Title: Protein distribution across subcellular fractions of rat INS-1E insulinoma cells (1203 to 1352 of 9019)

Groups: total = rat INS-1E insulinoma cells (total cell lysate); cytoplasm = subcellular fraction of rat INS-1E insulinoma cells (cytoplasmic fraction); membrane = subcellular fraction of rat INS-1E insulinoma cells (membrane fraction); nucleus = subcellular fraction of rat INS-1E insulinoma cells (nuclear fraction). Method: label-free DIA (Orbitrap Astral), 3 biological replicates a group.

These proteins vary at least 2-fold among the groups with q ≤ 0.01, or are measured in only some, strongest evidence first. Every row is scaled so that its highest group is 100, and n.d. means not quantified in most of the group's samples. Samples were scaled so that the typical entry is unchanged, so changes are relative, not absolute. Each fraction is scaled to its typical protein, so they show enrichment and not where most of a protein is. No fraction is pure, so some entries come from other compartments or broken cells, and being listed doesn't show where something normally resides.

{"Gene": "Orc3", "Protein name": "Origin recognition complex subunit 3", "total": 23, "cytoplasm": 3, "membrane": 49, "nucleus": 100}
{"Gene": "Bak1", "Protein name": "Bcl-2 homologous antagonist/killer", "total": 12, "cytoplasm": 2, "membrane": 10, "nucleus": 100}
{"Gene": "Raver1", "Protein name": "Ribonucleoprotein PTB-binding 1", "total": 32, "cytoplasm": 3, "membrane": 50, "nucleus": 100}
{"Gene": "Atg3", "Protein name": "Ubiquitin-like-conjugating enzyme ATG3", "total": 32, "cytoplasm": 100, "membrane": 2, "nucleus": 5}
{"Gene": "Pitpnc1", "Protein name": "Phosphatidylinositol transfer protein, cytoplasmic 1", "total": 36, "cytoplasm": 100, "membrane": 2, "nucleus": 4}
{"Gene": "Wdr44", "Protein name": "WD repeat-containing protein 44", "total": 28, "cytoplasm": 100, "membrane": 2, "nucleus": 3}
{"Gene": "Glb1l2", "Protein name": "Beta-galactosidase", "total": 42, "cytoplasm": 3, "membrane": 100, "nucleus": 38}
{"Gene": "Prpsap2", "Protein name": "Phosphoribosyl pyrophosphate synthase-associated protein 2", "total": 26, "cytoplasm": 100, "membrane": 3, "nucleus": 6}
{"Gene": "Wdr83", "Protein name": "WD repeat domain-containing protein 83", "total": 18, "cytoplasm": 2, "membrane": 30, "nucleus": 100}
{"Gene": "Sdf2l1", "Protein name": "Stromal cell-derived factor 2-like 1", "total": 50, "cytoplasm": 2, "membrane": 98, "nucleus": 100}
{"Gene": "Map4", "Protein name": "Microtubule-associated protein", "total": 26, "cytoplasm": 100, "membrane": 20, "nucleus": 3}
{"Gene": "Sacm1l", "Protein name": "Phosphatidylinositol-3-phosphatase SAC1", "total": 37, "cytoplasm": "<1", "membrane": 100, "nucleus": 15}
{"Gene": "Limch1", "Protein name": "LIM and calponin homology domains 1", "total": 12, "cytoplasm": 12, "membrane": 3, "nucleus": 100}
{"Gene": "Ndufa5", "Protein name": "NADH dehydrogenase [ubiquinone] 1 alpha subcomplex subunit 5", "total": 24, "cytoplasm": 1, "membrane": 27, "nucleus": 100}
{"Gene": "Arfip1", "Protein name": "Arfaptin-1", "total": 38, "cytoplasm": 100, "membrane": 3, "nucleus": 4}
{"Gene": "Atp9a", "Protein name": "Phospholipid-transporting ATPase", "total": 43, "cytoplasm": 3, "membrane": 100, "nucleus": 98}
{"Gene": "Fkbp8", "Protein name": "Peptidyl-prolyl cis-trans isomerase FKBP8", "total": 38, "cytoplasm": 2, "membrane": 100, "nucleus": 56}
{"Gene": "Nub1", "Protein name": "NEDD8 ultimate buster 1", "total": 35, "cytoplasm": 100, "membrane": 4, "nucleus": 4}
{"Gene": "Snx12", "Protein name": "Sorting nexin 12", "total": 35, "cytoplasm": 100, "membrane": 11, "nucleus": 2}
{"Gene": "Psmb5", "Protein name": "Proteasome subunit beta", "total": 43, "cytoplasm": 100, "membrane": 9, "nucleus": 3}
{"Gene": "Pop1", "Protein name": "POP1 homolog, ribonuclease P/MRP subunit", "total": 10, "cytoplasm": 6, "membrane": 4, "nucleus": 100}
{"Gene": "Vps50", "Protein name": "Syndetin", "total": 29, "cytoplasm": 100, "membrane": 9, "nucleus": 4}
{"Gene": "Sik3", "Protein name": "Serine/threonine-protein kinase SIK3", "total": 36, "cytoplasm": 100, "membrane": 2, "nucleus": 8}
{"Gene": "Tab1", "Protein name": "TGF-beta activated kinase 1/MAP3K7 binding protein 1", "total": 36, "cytoplasm": 100, "membrane": 3, "nucleus": 7}
{"Gene": "Nr3c1", "Protein name": "Glucocorticoid receptor", "total": 34, "cytoplasm": 100, "membrane": 8, "nucleus": 4}
{"Gene": "Hsdl2", "Protein name": "Hydroxysteroid dehydrogenase-like protein 2", "total": 35, "cytoplasm": 2, "membrane": 100, "nucleus": 17}
{"Gene": "Raly", "Protein name": "RALY heterogeneous nuclear ribonucleoprotein", "total": 12, "cytoplasm": 2, "membrane": 10, "nucleus": 100}
{"Gene": "Cnpy3", "Protein name": "Protein canopy homolog 3", "total": 41, "cytoplasm": 1, "membrane": 100, "nucleus": 15}
{"Gene": "Gripap1", "Protein name": "GRIP1-associated protein 1", "total": 36, "cytoplasm": 100, "membrane": 4, "nucleus": 12}
{"Gene": "Tor1a", "Protein name": "Torsin-1A", "total": 41, "cytoplasm": 2, "membrane": 100, "nucleus": 27}
{"Gene": "Ppp6r2", "Protein name": "Protein phosphatase 6, regulatory subunit 2", "total": 39, "cytoplasm": 100, "membrane": 3, "nucleus": 9}
{"Gene": "Dimt1", "Protein name": "rRNA adenine N(6)-methyltransferase", "total": 16, "cytoplasm": 4, "membrane": 25, "nucleus": 100}
{"Gene": "Tmem33", "Protein name": "Transmembrane protein 33", "total": 34, "cytoplasm": 1, "membrane": 100, "nucleus": 18}
{"Gene": "Rbsn", "Protein name": "Rabenosyn, RAB effector", "total": 36, "cytoplasm": 100, "membrane": 7, "nucleus": 3}
{"Gene": "Comt", "Protein name": "Catechol O-methyltransferase", "total": 42, "cytoplasm": 100, "membrane": 9, "nucleus": 3}
{"Gene": "Dhcr7", "Protein name": "7-dehydrocholesterol reductase", "total": 35, "cytoplasm": 1, "membrane": 100, "nucleus": 19}
{"Gene": "Cdk13", "Protein name": "Cyclin-dependent kinase 13", "total": 31, "cytoplasm": 2, "membrane": 74, "nucleus": 100}
{"Gene": "Sf3b1", "Protein name": "Splicing factor 3B subunit 1", "total": 24, "cytoplasm": 3, "membrane": 46, "nucleus": 100}
{"Gene": "Rab3ip", "Protein name": "Rab-3A-interacting protein", "total": 33, "cytoplasm": 100, "membrane": 3, "nucleus": 3}
{"Gene": "Pofut1", "Protein name": "GDP-fucose protein O-fucosyltransferase 1", "total": 36, "cytoplasm": 2, "membrane": 100, "nucleus": 10}
{"Gene": "Arglu1", "Protein name": "Arginine and glutamate-rich protein 1", "total": 9, "cytoplasm": 3, "membrane": 6, "nucleus": 100}
{"Gene": "Pgm3", "Protein name": "Phosphoacetylglucosamine mutase", "total": 34, "cytoplasm": 100, "membrane": 1, "nucleus": 2}
{"Gene": "Pik3r1", "Protein name": "Phosphatidylinositol 3-kinase regulatory subunit alpha", "total": 27, "cytoplasm": 100, "membrane": 3, "nucleus": 6}
{"Gene": "Sgip1", "Protein name": "SH3-containing GRB2-like protein 3-interacting protein 1", "total": 21, "cytoplasm": 100, "membrane": 3, "nucleus": 3}
{"Gene": "Myh9", "Protein name": "Myosin-9", "total": 18, "cytoplasm": 100, "membrane": 3, "nucleus": 4}
{"Gene": "Tent2", "Protein name": "Poly(A) RNA polymerase GLD2", "total": 15, "cytoplasm": 2, "membrane": 18, "nucleus": 100}
{"Gene": "Eif1b", "Protein name": "Eukaryotic translation initiation factor 1B", "total": 27, "cytoplasm": 100, "membrane": 14, "nucleus": 1}
{"Gene": "Surf6", "Protein name": "Surfeit 6", "total": 7, "cytoplasm": "n.d.", "membrane": 3, "nucleus": 100}
{"Gene": "Farsb", "Protein name": "Phenylalanine--tRNA ligase beta subunit", "total": 45, "cytoplasm": 100, "membrane": 20, "nucleus": 3}
{"Gene": "Myo6", "Protein name": "Unconventional myosin-VI", "total": 14, "cytoplasm": 100, "membrane": 4, "nucleus": 15}
{"Gene": "Ado", "Protein name": "2-aminoethanethiol dioxygenase", "total": 38, "cytoplasm": 100, "membrane": 14, "nucleus": 4}
{"Gene": "Ctcf", "Protein name": "Transcriptional repressor CTCF", "total": 27, "cytoplasm": 3, "membrane": 21, "nucleus": 100}
{"Gene": "Cdh1", "Protein name": "Cadherin-1", "total": 19, "cytoplasm": 2, "membrane": 24, "nucleus": 100}
{"Gene": "Odr4", "Protein name": "Protein odr-4 homolog", "total": 36, "cytoplasm": 4, "membrane": 100, "nucleus": 18}
{"Gene": "Mapk9", "Protein name": "Mitogen-activated protein kinase 9", "total": 35, "cytoplasm": 100, "membrane": 4, "nucleus": 4}
{"Gene": "Gtf2i", "Protein name": "General transcription factor II-I", "total": 37, "cytoplasm": 3, "membrane": 100, "nucleus": 85}
{"Gene": "Rasa1", "Protein name": "Ras GTPase-activating protein 1", "total": 26, "cytoplasm": 100, "membrane": 2, "nucleus": 3}
{"Gene": "Ggt7", "Protein name": "Glutathione hydrolase 7", "total": 44, "cytoplasm": 2, "membrane": 100, "nucleus": 33}
{"Gene": "Itfg1", "Protein name": "Integrin alpha FG-GAP repeat containing 1", "total": 29, "cytoplasm": 2, "membrane": 33, "nucleus": 100}
{"Gene": "Atp5pd", "Protein name": "ATP synthase peripheral stalk subunit d, mitochondrial", "total": 41, "cytoplasm": "<1", "membrane": 100, "nucleus": 15}
{"Gene": "Sec61a1", "Protein name": "Protein transport protein Sec61 subunit alpha isoform 1", "total": 42, "cytoplasm": "<1", "membrane": 100, "nucleus": 50}
{"Gene": "Fam169a", "Protein name": "Family with sequence similarity 169, member A", "total": 11, "cytoplasm": 4, "membrane": 19, "nucleus": 100}
{"Gene": "Ddx51", "Protein name": "ATP-dependent RNA helicase", "total": 7, "cytoplasm": 2, "membrane": 6, "nucleus": 100}
{"Gene": "Ppp6r1", "Protein name": "Protein phosphatase 6, regulatory subunit 1", "total": 33, "cytoplasm": 100, "membrane": 3, "nucleus": 7}
{"Gene": "Sil1", "Protein name": "Nucleotide exchange factor SIL1", "total": 55, "cytoplasm": 2, "membrane": 100, "nucleus": 86}
{"Gene": "Rrm1", "Protein name": "Ribonucleoside-diphosphate reductase", "total": 32, "cytoplasm": 100, "membrane": 3, "nucleus": 4}
{"Gene": "Bzw2", "Protein name": "eIF5-mimic protein 1", "total": 36, "cytoplasm": 100, "membrane": 6, "nucleus": 4}
{"Gene": "Tmem201", "Protein name": "Transmembrane protein 201", "total": 8, "cytoplasm": "n.d.", "membrane": 4, "nucleus": 100}
{"Gene": "Prss53", "Protein name": "vitamin-K-epoxide reductase (warfarin-sensitive)", "total": 46, "cytoplasm": 3, "membrane": 100, "nucleus": 34}
{"Gene": "Pgm5", "Protein name": "Phosphoglucomutase 5", "total": 38, "cytoplasm": 100, "membrane": 4, "nucleus": 7}
{"Gene": "Dcun1d1", "Protein name": "DCN1-like protein", "total": 28, "cytoplasm": 100, "membrane": 3, "nucleus": 4}
{"Gene": "Arpc5l", "Protein name": "Actin-related protein 2/3 complex subunit 5-like protein", "total": 23, "cytoplasm": 100, "membrane": 4, "nucleus": 48}
{"Gene": "Rwdd4", "Protein name": "RWD domain-containing protein 4", "total": 32, "cytoplasm": 100, "membrane": 9, "nucleus": 3}
{"Gene": "Hint2", "Protein name": "Histidine triad nucleotide binding protein 2", "total": 50, "cytoplasm": 2, "membrane": 100, "nucleus": 21}
{"Gene": "Surf4", "Protein name": "Surfeit locus protein 1", "total": 48, "cytoplasm": 2, "membrane": 100, "nucleus": 61}
{"Gene": "Spag7", "Protein name": "Sperm associated antigen 7", "total": 42, "cytoplasm": 100, "membrane": 3, "nucleus": 5}
{"Gene": "Fbxo22", "Protein name": "F-box protein 22", "total": 45, "cytoplasm": 100, "membrane": 4, "nucleus": 9}
{"Gene": "Ttll12", "Protein name": "Tubulin tyrosine ligase like 12", "total": 39, "cytoplasm": 100, "membrane": 1, "nucleus": 3}
{"Gene": "Kars1", "Protein name": "Lysine--tRNA ligase", "total": 30, "cytoplasm": 100, "membrane": 11, "nucleus": 4}
{"Gene": "Naa15", "Protein name": "N(alpha)-acetyltransferase 15, NatA auxiliary subunit", "total": 30, "cytoplasm": 100, "membrane": 9, "nucleus": 3}
{"Gene": "Chd1", "Protein name": "Chromodomain helicase DNA binding protein 1", "total": 10, "cytoplasm": 3, "membrane": 8, "nucleus": 100}
{"Gene": "Atp6ap1", "Protein name": "ATPase H+ transporting accessory protein 1", "total": 31, "cytoplasm": 3, "membrane": 65, "nucleus": 100}
{"Gene": "Ywhaq", "Protein name": "14-3-3 protein theta", "total": 27, "cytoplasm": 100, "membrane": 3, "nucleus": 6}
{"Gene": "Rabgef1", "Protein name": "RAB guanine nucleotide exchange factor 1", "total": 26, "cytoplasm": 100, "membrane": 5, "nucleus": 5}
{"Gene": "Ptrhd1", "Protein name": "peptidyl-tRNA hydrolase", "total": 24, "cytoplasm": 100, "membrane": 10, "nucleus": 2}
{"Gene": "Ikbkb", "Protein name": "Inhibitor of nuclear factor kappa-B kinase subunit beta", "total": 30, "cytoplasm": 100, "membrane": 3, "nucleus": 4}
{"Gene": "Lancl2", "Protein name": "LanC-like protein 2", "total": 36, "cytoplasm": 100, "membrane": 9, "nucleus": 4}
{"Gene": "Cops3", "Protein name": "COP9 signalosome complex subunit 3", "total": 32, "cytoplasm": 100, "membrane": 7, "nucleus": 3}
{"Gene": "Tppp", "Protein name": "Tubulin polymerization-promoting protein", "total": 23, "cytoplasm": 100, "membrane": 2, "nucleus": "n.d."}
{"Gene": "RT1-Aw2", "Protein name": "Class I histocompatibility antigen, Non-RT1.A alpha-1 chain", "total": 52, "cytoplasm": 4, "membrane": 100, "nucleus": 57}
{"Gene": "Acaa1a", "Protein name": "3-ketoacyl-CoA thiolase A, peroxisomal", "total": 57, "cytoplasm": 2, "membrane": 100, "nucleus": 14}
{"Gene": "Hnrnpr", "Protein name": "Heterogeneous nuclear ribonucleoprotein Q", "total": 15, "cytoplasm": 3, "membrane": 27, "nucleus": 100}
{"Gene": "Cstf1", "Protein name": "Cleavage stimulation factor subunit 1", "total": 12, "cytoplasm": 3, "membrane": 10, "nucleus": 100}
{"Gene": "Etfdh", "Protein name": "Electron transfer flavoprotein-ubiquinone oxidoreductase, mitochondrial", "total": 66, "cytoplasm": 2, "membrane": 100, "nucleus": 24}
{"Gene": "Psma7", "Protein name": "Proteasome subunit alpha type-7", "total": 37, "cytoplasm": 100, "membrane": 8, "nucleus": 3}
{"Gene": "Hnrnpa2b1", "Protein name": "Heterogeneous nuclear ribonucleoproteins A2/B1", "total": 18, "cytoplasm": 2, "membrane": 15, "nucleus": 100}
{"Gene": "Eif2b1", "Protein name": "Translation initiation factor eIF2B subunit alpha", "total": 28, "cytoplasm": 100, "membrane": 12, "nucleus": 4}
{"Gene": "Sorcs2", "Protein name": "Sortilin-related VPS10 domain containing receptor 2", "total": 32, "cytoplasm": 4, "membrane": 64, "nucleus": 100}
{"Gene": "Ecpas", "Protein name": "Ecm29 proteasome adaptor and scaffold", "total": 38, "cytoplasm": 100, "membrane": 19, "nucleus": 4}
{"Gene": "Mylk", "Protein name": "Myosin light chain kinase, smooth muscle", "total": 11, "cytoplasm": 3, "membrane": 12, "nucleus": 100}
{"Gene": "Dhx9", "Protein name": "ATP-dependent RNA helicase A", "total": 18, "cytoplasm": 3, "membrane": 9, "nucleus": 100}
{"Gene": "Mpc2", "Protein name": "Mitochondrial pyruvate carrier 2", "total": 31, "cytoplasm": 2, "membrane": 100, "nucleus": 16}
{"Gene": "Skap2", "Protein name": "Src kinase-associated phosphoprotein 2", "total": 29, "cytoplasm": 100, "membrane": 10, "nucleus": 3}
{"Gene": "Aldh9a1", "Protein name": "4-trimethylaminobutyraldehyde dehydrogenase", "total": 37, "cytoplasm": 100, "membrane": 19, "nucleus": 3}
{"Gene": "Golga5", "Protein name": "Golgin subfamily A member 5", "total": 54, "cytoplasm": 2, "membrane": 100, "nucleus": 19}
{"Gene": "St18", "Protein name": "ST18 C2H2C-type zinc finger transcription factor", "total": 12, "cytoplasm": 3, "membrane": 14, "nucleus": 100}
{"Gene": "Gpc4", "Protein name": "Glypican 4", "total": 19, "cytoplasm": 3, "membrane": 17, "nucleus": 100}
{"Gene": "Sel1l", "Protein name": "SEL1L adaptor subunit of SYVN1 ubiquitin ligase", "total": 38, "cytoplasm": 1, "membrane": 100, "nucleus": 35}
{"Gene": "Fntb", "Protein name": "Protein farnesyltransferase subunit beta", "total": 36, "cytoplasm": 100, "membrane": 2, "nucleus": 3}
{"Gene": "Chm", "Protein name": "Rab proteins geranylgeranyltransferase component A", "total": 38, "cytoplasm": 100, "membrane": 4, "nucleus": 4}
{"Gene": "Rbm42", "Protein name": "RNA-binding protein 42", "total": 19, "cytoplasm": 2, "membrane": 33, "nucleus": 100}
{"Gene": "Mdh2", "Protein name": "Malate dehydrogenase, mitochondrial", "total": 82, "cytoplasm": 3, "membrane": 100, "nucleus": 17}
{"Gene": "Acaca", "Protein name": "Acetyl-CoA carboxylase 1", "total": 41, "cytoplasm": 100, "membrane": 4, "nucleus": 5}
{"Gene": "Ube2h", "Protein name": "Ubiquitin-conjugating enzyme E2 H", "total": 32, "cytoplasm": 100, "membrane": 1, "nucleus": 3}
{"Gene": "Scai", "Protein name": "Protein SCAI", "total": 9, "cytoplasm": 5, "membrane": 4, "nucleus": 100}
{"Gene": "Pdp1", "Protein name": "[Pyruvate dehydrogenase [acetyl-transferring]]-phosphatase 1, mitochondrial", "total": 14, "cytoplasm": 2, "membrane": 10, "nucleus": 100}
{"Gene": "Myt1", "Protein name": "Myelin transcription factor 1", "total": 19, "cytoplasm": 2, "membrane": 40, "nucleus": 100}
{"Gene": "Manf", "Protein name": "Mesencephalic astrocyte-derived neurotrophic factor", "total": 41, "cytoplasm": 2, "membrane": 100, "nucleus": 6}
{"Gene": "Scaf1", "Protein name": "Splicing factor, arginine/serine-rich 19", "total": 4, "cytoplasm": "<1", "membrane": 2, "nucleus": 100}
{"Gene": "St13", "Protein name": "Hsc70-interacting protein", "total": 28, "cytoplasm": 100, "membrane": 7, "nucleus": 3}
{"Gene": "Atad2", "Protein name": "ATPase family AAA domain-containing protein 2", "total": 6, "cytoplasm": "n.d.", "membrane": 2, "nucleus": 100}
{"Gene": "Chkb", "Protein name": "Choline/ethanolamine kinase", "total": 31, "cytoplasm": 100, "membrane": 2, "nucleus": 2}
{"Gene": "Sbds", "Protein name": "Ribosome maturation protein SBDS", "total": 28, "cytoplasm": 100, "membrane": 10, "nucleus": 4}
{"Gene": "Cpsf2", "Protein name": "Cleavage and polyadenylation specificity factor subunit 2", "total": 12, "cytoplasm": 3, "membrane": 14, "nucleus": 100}
{"Gene": "Poglut3", "Protein name": "Protein O-glucosyltransferase 3", "total": 45, "cytoplasm": 4, "membrane": 100, "nucleus": 18}
{"Gene": "Vwa5a", "Protein name": "von Willebrand factor A domain-containing protein 5A", "total": 41, "cytoplasm": 100, "membrane": 2, "nucleus": 5}
{"Gene": "Suox", "Protein name": "Sulfite oxidase, mitochondrial", "total": 67, "cytoplasm": 2, "membrane": 100, "nucleus": 31}
{"Gene": "Esyt1", "Protein name": "Extended synaptotagmin-1", "total": 65, "cytoplasm": 3, "membrane": 100, "nucleus": 83}
{"Gene": "Dbn1", "Protein name": "Drebrin", "total": 3, "cytoplasm": 5, "membrane": 6, "nucleus": 100}
{"Gene": "Clu", "Protein name": "Clusterin", "total": 22, "cytoplasm": 3, "membrane": 35, "nucleus": 100}
{"Gene": "Prps2", "Protein name": "Ribose-phosphate pyrophosphokinase 2", "total": 24, "cytoplasm": 100, "membrane": 4, "nucleus": 7}
{"Gene": "Cadm4", "Protein name": "Cell adhesion molecule 4", "total": 44, "cytoplasm": 2, "membrane": 29, "nucleus": 100}
{"Gene": "Hnrnph3", "Protein name": "Heterogeneous nuclear ribonucleoprotein H3", "total": 19, "cytoplasm": 4, "membrane": 8, "nucleus": 100}
{"Gene": "Nkap", "Protein name": "NF-kappa-B-activating protein", "total": 5, "cytoplasm": "n.d.", "membrane": 3, "nucleus": 100}
{"Gene": "Ints13", "Protein name": "Integrator complex subunit 13", "total": 20, "cytoplasm": 3, "membrane": 31, "nucleus": 100}
{"Gene": "Fbxo30", "Protein name": "F-box only protein 30", "total": 36, "cytoplasm": 100, "membrane": 3, "nucleus": 4}
{"Gene": "Rsf1", "Protein name": "Remodeling and spacing factor 1", "total": 14, "cytoplasm": 4, "membrane": 20, "nucleus": 100}
{"Gene": "Nop53", "Protein name": "Ribosome biogenesis protein NOP53", "total": 5, "cytoplasm": "n.d.", "membrane": 3, "nucleus": 100}
{"Gene": "Nup62", "Protein name": "Nuclear pore glycoprotein p62", "total": 9, "cytoplasm": 17, "membrane": 1, "nucleus": 100}
{"Gene": "Uxs1", "Protein name": "UDP-glucuronic acid decarboxylase 1", "total": 36, "cytoplasm": 3, "membrane": 100, "nucleus": 73}
{"Gene": "Atp6v0d1", "Protein name": "V-type proton ATPase subunit", "total": 27, "cytoplasm": 3, "membrane": 50, "nucleus": 100}
{"Gene": "Kif3b", "Protein name": "Kinesin-like protein", "total": 31, "cytoplasm": 100, "membrane": 4, "nucleus": 7}
{"Gene": "Ncdn", "Protein name": "Neurochondrin", "total": 33, "cytoplasm": 100, "membrane": 3, "nucleus": 6}
{"Gene": "Pfdn5", "Protein name": "Prefoldin subunit 5", "total": 21, "cytoplasm": 100, "membrane": 3, "nucleus": 3}
{"Gene": "Uba5", "Protein name": "Ubiquitin-like modifier-activating enzyme 5", "total": 42, "cytoplasm": 100, "membrane": 3, "nucleus": 3}
{"Gene": "A0ABK0L4T4", "Protein name": "RRM domain-containing protein", "total": 19, "cytoplasm": 3, "membrane": 16, "nucleus": 100}
{"Gene": "Slc30a8", "Protein name": "Proton-coupled zinc antiporter SLC30A8", "total": 42, "cytoplasm": 2, "membrane": 100, "nucleus": 48}
{"Gene": "Kcnj11", "Protein name": "ATP-sensitive inward rectifier potassium channel 11", "total": 41, "cytoplasm": 2, "membrane": 100, "nucleus": 82}
{"Gene": "Glt8d1", "Protein name": "Glycosyltransferase 8 domain-containing protein 1", "total": 36, "cytoplasm": 2, "membrane": 100, "nucleus": 34}
{"Gene": "Prps1l3", "Protein name": "Ribose-phosphate pyrophosphokinase 1", "total": 24, "cytoplasm": 100, "membrane": 4, "nucleus": 7}